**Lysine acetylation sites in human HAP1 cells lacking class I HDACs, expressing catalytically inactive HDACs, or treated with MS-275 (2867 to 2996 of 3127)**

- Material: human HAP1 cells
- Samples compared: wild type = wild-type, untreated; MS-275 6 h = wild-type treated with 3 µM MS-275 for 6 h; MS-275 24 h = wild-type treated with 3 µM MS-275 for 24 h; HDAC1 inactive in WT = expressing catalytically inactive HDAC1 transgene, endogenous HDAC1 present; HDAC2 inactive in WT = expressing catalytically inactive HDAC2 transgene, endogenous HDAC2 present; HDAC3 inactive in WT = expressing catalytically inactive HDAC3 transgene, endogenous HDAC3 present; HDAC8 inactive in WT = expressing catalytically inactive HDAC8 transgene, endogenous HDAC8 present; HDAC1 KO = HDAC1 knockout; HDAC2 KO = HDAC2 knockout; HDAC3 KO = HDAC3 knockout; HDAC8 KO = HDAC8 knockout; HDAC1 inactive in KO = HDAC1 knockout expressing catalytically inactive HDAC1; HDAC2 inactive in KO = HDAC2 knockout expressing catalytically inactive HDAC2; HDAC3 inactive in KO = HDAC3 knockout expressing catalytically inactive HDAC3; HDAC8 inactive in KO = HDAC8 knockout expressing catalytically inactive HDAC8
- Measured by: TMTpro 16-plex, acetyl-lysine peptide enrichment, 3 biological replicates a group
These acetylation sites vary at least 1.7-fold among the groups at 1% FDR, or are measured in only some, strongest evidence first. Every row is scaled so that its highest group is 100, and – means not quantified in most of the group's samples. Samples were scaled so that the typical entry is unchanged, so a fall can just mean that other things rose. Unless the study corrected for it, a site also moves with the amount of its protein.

Gene	Residue	Accession	Description	wild type	MS-275 6 h	MS-275 24 h	HDAC1 inactive in WT	HDAC2 inactive in WT	HDAC3 inactive in WT	HDAC8 inactive in WT	HDAC1 KO	HDAC2 KO	HDAC3 KO	HDAC8 KO	HDAC1 inactive in KO	HDAC2 inactive in KO	HDAC3 inactive in KO	HDAC8 inactive in KO
FLII	K1035	Q13045	Protein flightless-1 homolog	87	82	73	63	73	54	85	88	100	66	90	71	65	62	77
RBM4	K139	Q9BWF3	RNA-binding protein 4	75	60	52	65	71	75	73	68	61	93	68	70	80	100	77
EIF3G	K172	O75821	Eukaryotic translation initiation factor 3 subunit G	97	100	90	93	84	79	91	92	89	52	81	90	81	72	83
NOP2	K91	P46087	28S rRNA (cytosine(4447)-C(5))-methyltransferase	86	81	82	75	65	100	66	70	52	81	68	71	86	93	88
KMT2C	K1965	Q8NEZ4	Histone-lysine N-methyltransferase 2C	67	56	53	78	82	89	69	48	58	81	62	99	100	93	76
TET2	K542	Q6N021	Methylcytosine dioxygenase TET2	84	86	54	85	76	69	54	74	61	49	69	80	100	61	80
ALMS1	K2298	Q8TCU4	Centrosome-associated protein ALMS1	84	69	65	62	64	80	59	65	54	100	68	67	76	80	66
SAFB	K489	Q15424	Scaffold attachment factor B1	62	67	56	60	56	74	60	73	60	86	63	66	78	100	80
NPAT	K425	Q14207	Protein NPAT	78	76	59	60	69	100	62	79	53	95	64	60	91	94	61
BCLAF1	K681	Q9NYF8	Bcl-2-associated transcription factor 1	74	68	58	79	76	95	86	77	79	85	82	87	85	100	93
RSF1	K1338	Q96T23	Remodeling and spacing factor 1	65	67	53	75	61	89	59	58	60	66	57	79	100	78	77
CREBBP	K1583	Q92793	CREB-binding protein	78	47	49	92	97	76	83	64	60	61	70	77	100	71	84
POP1	K40	Q99575	Ribonucleases P/MRP protein subunit POP1	78	62	72	86	84	97	76	55	55	77	70	77	91	100	81
UBR7	K312	Q8N806	Putative E3 ubiquitin-protein ligase UBR7	66	57	58	79	75	100	67	58	62	76	59	70	75	83	69
RSF1	K833	Q96T23	Remodeling and spacing factor 1	58	64	63	63	61	79	46	49	53	64	52	69	100	74	67
SNRPB2	K57	P08579	U2 small nuclear ribonucleoprotein B''	59	64	56	66	76	76	65	73	67	100	62	65	67	81	74
MBD3	K90	O95983	Methyl-CpG-binding domain protein 3	72	71	100	74	69	77	64	55	54	68	56	65	81	77	71
H1-4	K106	P10412	Histone H1.4	85	87	100	77	78	69	79	87	84	48	78	78	79	51	58
HSPA5	K118	P11021	Endoplasmic reticulum chaperone BiP	70	79	100	52	54	49	70	91	87	73	69	71	59	60	71
C12orf57	K101	Q99622	Protein C10	76	60	51	90	91	62	71	51	57	71	51	75	100	72	63
CSE1L	K83	P55060	Exportin-2	98	100	88	94	95	81	96	94	99	70	98	98	85	58	84
PPP1CB	K146	P62140	Serine/threonine-protein phosphatase PP1-beta catalytic subunit	67	72	68	62	67	57	85	83	100	63	79	83	68	61	73
ATRX	K1274	P46100	Transcriptional regulator ATRX	69	58	55	84	82	59	81	53	63	49	59	100	72	65	68
SCP2	K491	P22307	Sterol carrier protein 2	60	62	62	63	62	56	78	71	100	54	79	92	71	63	65
HNRNPUL1	K607	Q9BUJ2	Heterogeneous nuclear ribonucleoprotein U-like protein 1	73	71	49	75	72	74	66	62	59	76	72	87	100	88	82
U2SURP	K80	O15042	U2 snRNP-associated SURP motif-containing protein	77	73	52	76	71	70	66	66	58	84	66	68	100	100	79
KMT2C	K2009	Q8NEZ4	Histone-lysine N-methyltransferase 2C	70	62	100	81	80	84	73	54	62	70	63	89	89	79	71
SMARCC2	K769	Q8TAQ2	SWI/SNF complex subunit SMARCC2	64	54	54	74	73	63	75	46	53	55	59	84	100	67	67
MTHFD1	K28	P11586	C-1-tetrahydrofolate synthase, cytoplasmic	87	87	90	83	86	74	81	78	100	64	83	84	78	57	73
KMT2D	K2745	O14686	Histone-lysine N-methyltransferase 2D	81	62	51	83	86	91	74	70	58	82	78	81	100	93	77
HNRNPU	K331	Q00839	Heterogeneous nuclear ribonucleoprotein U	78	85	79	71	69	64	88	86	100	66	84	86	52	76	79
MAP2K3	K105	P46734	Dual specificity mitogen-activated protein kinase kinase 3	79	67	84	88	94	71	73	82	100	70	79	96	82	56	77
RFC4	K13	P35249	Replication factor C subunit 4	66	59	66	81	81	82	66	57	60	77	60	82	100	88	72
MORC2	K767	Q9Y6X9	ATPase MORC2	77	61	68	74	72	67	72	60	51	79	68	72	100	100	77
PHF3	K170	Q92576	PHD finger protein 3	61	70	63	78	72	70	57	58	56	67	55	83	100	83	62
PPP2R3A	K1140	Q06190	Serine/threonine-protein phosphatase 2A regulatory subunit B'' subunit alpha	97	85	88	100	80	90	76	65	50	93	67	75	94	99	78
RBM22	K212	Q9NW64	Pre-mRNA-splicing factor RBM22	71	68	63	73	76	77	59	59	48	77	52	64	100	88	66
EP300	K601	Q09472	Histone acetyltransferase p300	69	79	64	80	81	69	57	64	51	69	58	66	100	81	68
H2BC4	K109	P62807	Histone H2B type 1-C/E/F/G/I	75	77	71	73	74	64	70	82	100	62	74	78	70	57	67
RSBN1L	K329	Q6PCB5	Lysine-specific demethylase RSBN1L	68	63	56	77	78	67	75	63	62	57	61	76	100	66	72
AARS1	K338	P49588	Alanine--tRNA ligase, cytoplasmic	84	89	88	78	75	92	79	67	83	100	76	62	56	80	69
ITGB1	K29	P05556	Integrin beta-1	88	91	85	78	83	56	82	93	97	76	86	100	88	83	87
SUGP2	K243	Q8IX01	SURP and G-patch domain-containing protein 2	63	73	74	72	71	68	59	58	60	64	47	73	100	75	67
HMGCS1	K321	Q01581	Hydroxymethylglutaryl-CoA synthase, cytoplasmic	75	72	100	81	73	95	94	64	57	80	69	68	66	87	76
PYGO2	K313	Q9BRQ0	Pygopus homolog 2	78	74	69	80	81	92	73	74	56	88	88	70	78	100	98
ILKAP	K210	Q9H0C8	Integrin-linked kinase-associated serine/threonine phosphatase 2C	75	65	86	92	87	78	62	52	52	70	60	69	100	74	69
NOC3L	K123	Q8WTT2	Nucleolar complex protein 3 homolog	69	65	86	69	66	100	61	65	57	77	67	73	81	88	77
CHD3	K1563	Q12873	Chromodomain-helicase-DNA-binding protein 3	78	66	69	84	89	64	68	53	60	69	54	71	100	76	81
DBF4	K140	Q9UBU7	Protein DBF4 homolog A	87	64	63	81	79	76	76	66	52	95	73	76	90	100	76
BCAS2	K177	O75934	Pre-mRNA-splicing factor SPF27	62	56	60	65	64	89	61	60	50	91	60	61	70	100	66
PAICS	K30	P22234	Bifunctional phosphoribosylaminoimidazole carboxylase/phosphoribosylaminoimidazole succinocarboxamide synthetase	81	70	71	83	84	79	59	65	51	85	63	68	100	80	77
NAPG	K46	Q99747	Gamma-soluble NSF attachment protein	68	62	67	74	69	72	62	56	52	69	59	63	100	76	67
SMARCC2	K568	Q8TAQ2	SWI/SNF complex subunit SMARCC2	61	59	59	77	78	72	81	57	63	59	61	97	100	67	78
ZC3H11A	K654	O75152	Zinc finger CCCH domain-containing protein 11A	67	65	68	75	74	72	65	59	56	82	64	76	92	100	77
PPP2R5D	K268	Q14738	Serine/threonine-protein phosphatase 2A 56 kDa regulatory subunit delta isoform	71	77	70	66	76	60	77	85	100	69	90	71	64	54	68
TACC1	K344	O75410	Transforming acidic coiled-coil-containing protein 1	74	76	80	78	68	86	75	60	55	83	59	59	74	100	69
RIF1	K1481	Q5UIP0	Telomere-associated protein RIF1	71	59	62	66	75	86	61	65	58	79	64	69	73	100	77
SNX5	K337	Q9Y5X3	Sorting nexin-5	86	74	78	87	85	88	76	57	65	100	66	62	74	95	66
ARID1A	K1382	O14497	AT-rich interactive domain-containing protein 1A	72	71	49	76	68	75	62	62	55	93	62	71	93	100	69
INTS4	K26	Q96HW7	Integrator complex subunit 4	64	77	87	86	79	83	62	57	62	68	55	81	100	85	73
HMGB1	K12	P09429	High mobility group protein B1	82	77	63	97	92	72	73	76	66	52	69	79	100	63	72
RAPH1	K250	Q70E73	Ras-associated and pleckstrin homology domains-containing protein 1	81	76	91	94	91	78	78	62	54	99	61	81	90	100	71
PBDC1	K193	Q9BVG4	Protein PBDC1	100	81	61	88	87	75	69	59	53	74	74	66	70	80	85
BAZ2A	K687	Q9UIF9	Bromodomain adjacent to zinc finger domain protein 2A	76	76	92	81	77	92	69	67	55	85	77	72	92	100	78
MLLT1	K259	Q03111	Protein ENL	78	60	55	88	77	62	70	63	52	51	66	84	100	69	75
ATAD2	K311	Q6PL18	ATPase family AAA domain-containing protein 2	65	84	68	89	79	79	76	82	92	60	82	100	95	55	78
LIN54	K357	Q6MZP7	Protein lin-54 homolog	60	58	60	77	74	86	51	49	51	55	61	75	100	67	70
GLI2	K373	P10070	Zinc finger protein GLI2	68	86	83	79	84	99	61	69	58	94	65	79	92	100	84
CTSB	K223	P07858	Cathepsin B	64	58	67	67	68	60	100	64	87	73	67	84	52	77	77
ING5	K114	Q8WYH8	Inhibitor of growth protein 5	58	52	56	70	65	100	72	50	52	76	58	73	86	73	70
MYDGF	K156	Q969H8	Myeloid-derived growth factor	90	97	95	78	73	62	88	96	100	66	79	81	63	53	82
HNRNPC	K216	P07910	Heterogeneous nuclear ribonucleoproteins C1/C2	72	77	70	56	62	68	80	97	100	80	65	63	52	75	70
EIF3A	K810	Q14152	Eukaryotic translation initiation factor 3 subunit A	89	93	86	68	68	84	90	100	88	70	77	83	71	52	71
SMAP2	K151	Q8WU79	Stromal membrane-associated protein 2	100	83	99	100	89	100	65	65	54	80	60	64	98	89	76
UBN1	K705	Q9NPG3	Ubinuclein-1	79	63	51	81	76	67	71	62	57	53	67	82	100	60	85
KMT2D	K4776	O14686	Histone-lysine N-methyltransferase 2D	71	71	74	81	74	100	69	61	54	82	60	78	98	98	76
ZNF638	K751	Q14966	Zinc finger protein 638	66	68	70	79	78	90	78	72	57	85	80	80	80	100	79
DBNDD1	K133	Q9H9R9	Dysbindin domain-containing protein 1	77	89	93	89	80	100	65	57	57	75	49	65	85	76	83
NCOA2	K751	Q15596	Nuclear receptor coactivator 2	92	71	52	81	81	100	68	62	52	77	66	76	100	79	82
KDM6A	K799	O15550	Lysine-specific demethylase 6A	68	60	61	79	82	98	66	56	57	87	68	85	91	100	72
LIG4	K609	P49917	DNA ligase 4	96	84	79	93	90	73	85	82	67	55	82	93	100	68	97
PYGO1	K321	Q9Y3Y4	Pygopus homolog 1	78	71	75	99	91	86	64	53	53	77	59	78	94	100	73
UBL5	K46	Q9BZL1	Ubiquitin-like protein 5	91	87	84	72	78	57	90	100	91	72	90	76	63	60	77
HACD3	K43	Q9P035	Very-long-chain (3R)-3-hydroxyacyl-CoA dehydratase 3	73	78	76	56	56	55	83	96	100	61	82	75	59	57	80
KMT2D	K3433	O14686	Histone-lysine N-methyltransferase 2D	72	64	63	91	85	83	68	56	54	75	68	83	100	89	73
EP300	K1001	Q09472	Histone acetyltransferase p300	84	62	55	93	96	99	79	62	59	95	72	83	99	100	92
C5orf22	K178	Q49AR2	UPF0489 protein C5orf22	84	70	83	92	89	87	79	64	56	88	65	83	98	100	87
EP400	K3155	Q96L91	E1A-binding protein p400	58	52	48	71	74	64	67	50	61	56	55	77	100	65	64
PA2G4	K20	Q9UQ80	Proliferation-associated protein 2G4	100	97	80	78	88	78	79	73	88	73	93	77	60	56	77
CHORDC1	K321	Q9UHD1	Cysteine and histidine-rich domain-containing protein 1	100	85	97	88	83	87	74	74	56	85	73	69	83	88	89
MAML1	K166	Q92585	Mastermind-like protein 1	69	61	61	91	86	95	75	52	60	100	61	69	85	98	79
BICRAL	K908	Q6AI39	BRD4-interacting chromatin-remodeling complex-associated protein-like	61	68	67	76	69	56	60	59	52	56	50	71	100	65	65
KNL1	K1240	Q8NG31	Outer kinetochore KNL1 complex subunit KNL1	81	71	59	87	82	74	65	73	52	71	71	73	100	80	75
ITGB1	K105	P05556	Integrin beta-1	63	66	67	71	65	54	72	76	100	64	73	76	70	68	64
ATP6V1G1	K21	O75348	V-type proton ATPase subunit G 1	70	66	73	83	82	72	74	51	55	76	63	71	100	87	76
KIF4A	K228	O95239	Chromosome-associated kinesin KIF4A	83	78	97	100	91	87	65	69	57	75	65	82	88	90	82
KMT2C	K2802	Q8NEZ4	Histone-lysine N-methyltransferase 2C	70	59	85	88	88	84	85	54	61	72	77	89	100	92	75
UPF3A	K277	Q9H1J1	Regulator of nonsense transcripts 3A	72	62	63	92	76	76	79	53	51	70	60	93	100	81	81
COX6B1	K85	P14854	Cytochrome c oxidase subunit 6B1	76	69	55	73	87	66	82	69	60	62	78	94	100	69	91
TCOF1	K918	Q13428	Treacle protein	62	72	66	76	63	92	61	62	57	100	62	81	100	97	74
GTF3C1	K1884	Q12789	General transcription factor 3C polypeptide 1	60	60	69	77	62	69	55	51	51	62	55	71	100	80	61
DDX46	K848	Q7L014	Probable ATP-dependent RNA helicase DDX46	79	70	56	75	73	78	70	68	66	88	72	65	88	100	82
SPTAN1	K756	Q13813	Spectrin alpha chain, non-erythrocytic 1	78	84	88	74	80	70	81	77	100	65	81	91	86	53	75
IGFBP2	K194	P18065	Insulin-like growth factor-binding protein 2	69	76	86	79	100	79	57	79	54	55	71	64	70	71	95
DCTN5	K64	Q9BTE1	Dynactin subunit 5	82	87	70	73	75	72	100	67	67	65	75	66	65	54	66
EEF1D	K15	P29692	Elongation factor 1-delta	84	86	96	65	63	61	88	100	89	87	81	65	55	59	74
NSD3	K554	Q9BZ95	Histone-lysine N-methyltransferase NSD3	78	62	54	78	77	88	93	67	64	84	72	88	96	100	77
KMT2C	K758	Q8NEZ4	Histone-lysine N-methyltransferase 2C	71	55	67	85	78	79	69	53	57	70	63	100	94	81	69
CNOT4	K261	O95628	CCR4-NOT transcription complex subunit 4	80	72	70	73	72	80	63	75	62	97	63	49	67	100	86
ZNF207	K350	O43670	BUB3-interacting and GLEBS motif-containing protein ZNF207	69	58	63	75	78	75	66	54	56	91	63	70	92	100	78
CYB5R3	K120	P00387	NADH-cytochrome b5 reductase 3	69	74	79	61	65	56	86	78	100	70	71	73	66	64	77
DPF1	K128	Q92782	Zinc finger protein neuro-d4	93	72	54	100	83	84	74	79	65	59	85	87	98	67	85
PPID	K185	Q08752	Peptidyl-prolyl cis-trans isomerase D	58	54	64	59	86	89	68	61	53	100	67	65	69	85	68
TCOF1	K528	Q13428	Treacle protein	65	63	69	73	62	78	63	63	55	84	64	75	95	100	76
MAX	K66	P61244	Protein max	73	65	74	85	77	91	71	59	53	73	56	77	100	87	71
KMT2D	K3573	O14686	Histone-lysine N-methyltransferase 2D	75	61	75	89	82	88	63	62	54	82	68	80	95	100	78
POLA1	K1272	P09884	DNA polymerase alpha catalytic subunit	57	58	77	81	80	77	64	63	61	59	56	100	78	68	74
EBNA1BP2	K253	Q99848	Probable rRNA-processing protein EBP2	74	68	87	70	70	100	54	67	52	77	62	62	90	99	75
GARS1	K646	P41250	Glycine--tRNA ligase	67	70	76	82	71	100	57	65	60	96	77	66	65	74	75
ZFAND6	K204	Q6FIF0	AN1-type zinc finger protein 6	89	86	89	94	88	96	74	71	55	62	74	75	100	68	86
DDX27	K552	Q96GQ7	Probable ATP-dependent RNA helicase DDX27	83	81	76	75	81	87	83	93	93	100	88	74	56	96	84
PRR12	K1731	Q9ULL5	Proline-rich protein 12	72	62	53	65	76	94	74	60	64	85	72	73	78	100	78
SF3B1	K195	O75533	Splicing factor 3B subunit 1	61	67	100	68	67	77	57	57	58	80	66	66	81	78	64
BRD1	K903	O95696	Bromodomain-containing protein 1	73	67	50	83	67	100	61	52	61	73	64	79	97	84	80
NAE1	K6	Q13564	NEDD8-activating enzyme E1 regulatory subunit	76	64	74	97	84	91	75	51	63	64	52	86	100	67	78
JADE3	K371	Q92613	Protein Jade-3	53	66	100	73	62	73	57	55	54	62	54	65	90	78	67
SYMPK	K358	Q92797	Symplekin	65	66	54	77	63	69	55	55	53	65	51	73	100	77	69
NUP50	K8	Q9UKX7	Nuclear pore complex protein Nup50	85	66	51	78	74	82	77	75	63	88	80	81	91	100	79
TCOF1	K655	Q13428	Treacle protein	58	86	79	65	61	100	52	65	53	83	68	88	82	91	70
PRDM15	K260	P57071	PR domain zinc finger protein 15	79	79	54	93	89	100	69	66	63	86	68	86	89	86	78